== Secreted proteins of mouse RAW264.7 macrophages: untreated, after a single LPS stimulation, and in the LPS-tolerant state ==

RAW264.7 mouse macrophage-like cells were grown in medium with three different stable-isotope labels, and the proteins they released into serum-free medium were collected. Cells were left untreated, stimulated once with bacterial lipopolysaccharide (LPS, 100 ng/ml, from Salmonella minnesota) for 6 h, or stimulated twice 24 h apart with the same dose. LPS acts mainly through Toll-like receptor 4 and triggers an inflammatory response, while prior exposure induces endotoxin tolerance, in which a second challenge evokes a much weaker inflammatory response.

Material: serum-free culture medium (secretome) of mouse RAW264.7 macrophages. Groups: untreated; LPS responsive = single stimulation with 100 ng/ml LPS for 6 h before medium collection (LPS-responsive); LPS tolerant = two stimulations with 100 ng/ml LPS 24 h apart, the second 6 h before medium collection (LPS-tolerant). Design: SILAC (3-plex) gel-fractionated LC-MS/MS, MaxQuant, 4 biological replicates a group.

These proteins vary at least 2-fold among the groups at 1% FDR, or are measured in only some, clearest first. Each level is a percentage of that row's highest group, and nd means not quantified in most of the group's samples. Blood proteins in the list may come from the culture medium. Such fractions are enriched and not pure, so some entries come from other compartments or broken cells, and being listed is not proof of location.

symbol,protein,untreated,LPS responsive,LPS tolerant
H3-3a/H3c2/H3c1/…,Histone H3.3,68,100,7
Ccl4,C-C motif chemokine 4,12,100,7
Emilin2,EMILIN-2,100,62,9
Csf1r,Macrophage colony-stimulating factor 1 receptor,100,61,6
H4c1,Histone H4,59,100,11
Lpl,Lipoprotein lipase,94,100,11
Gm2a,Ganglioside GM2 activator,100,77,20
Hist1h2bp/H2bc12/H2bc4/…,Histone H2B type 1-P,70,100,13
Hist1h2ap/Hist1h2ao/Hist1h2an/…,Histone H2A type 1-P,66,100,10
Marcksl1,MARCKS-related protein,34,16,100
Ccl9,C-C motif chemokine 9,8,100,11
Lyz2,Lysozyme C-2,100,86,29
Spp1,Osteopontin,26,28,100
Grn,Progranulin,100,69,29
Atp6ap2,Renin receptor,100,100,31
Plod1,"Procollagen-lysine,2-oxoglutarate 5-dioxygenase 1",100,69,13
B2m,Beta-2-microglobulin,86,100,34
H2-T23,"H-2 class I histocompatibility antigen, D-37 alpha chain",40,100,38
Gsn,Gelsolin,100,53,26
H2-L,"H-2 class I histocompatibility antigen, L-D alpha chain",44,100,33
Ctsa,Lysosomal protective protein,100,94,30
Atp6ap1,V-type proton ATPase subunit S1,100,100,32
Cndp2,Cytosolic non-specific dipeptidase,61,40,100
Hexb,Beta-hexosaminidase subunit beta,100,67,25
H2-D1,"H-2 class I histocompatibility antigen, D-P alpha chain",44,100,42
P10404,MLV-related proviral Env polyprotein,80,100,25
Blvrb,Flavin reductase (NADPH),100,43,65
Akr1b8,Aldose reductase-related protein 2,40,40,100
Ctsb,Cathepsin B,100,82,33
Eif4a1/Eif4a2,Eukaryotic initiation factor 4A-I,44,44,100
Nucb1,Nucleobindin-1,100,35,39
Ctss,Cathepsin S,100,88,39
Snd1,Staphylococcal nuclease domain-containing protein 1,65,43,100
Rcc2,Protein RCC2,92,100,43
Rplp0,Large ribosomal subunit protein uL10,100,81,37
Hexa,Beta-hexosaminidase subunit alpha,100,89,38
Psmc2,26S proteasome regulatory subunit 7,49,41,100
Psmd11,26S proteasome non-ATPase regulatory subunit 11,45,42,100
Rps8,Small ribosomal subunit protein eS8,65,44,100
Ftl1,Ferritin light chain 1,82,100,46
Rpl7a,Large ribosomal subunit protein eL8,69,48,100

The chemokines Ccl4 and Ccl9 are highest after a single LPS stimulation and far lower in tolerant cells, fitting the blunted inflammatory response of endotoxin tolerance. Lysosomal enzymes and related proteins such as Hexa, Hexb, Ctsb, Ctsa, Grn and Gm2a are lower in the tolerant medium, while osteopontin (Spp1) and Marcksl1 peak there. Histones in a secretome most likely come from damaged or dying cells, so their rise after a single stimulation may reflect cell release rather than secretion.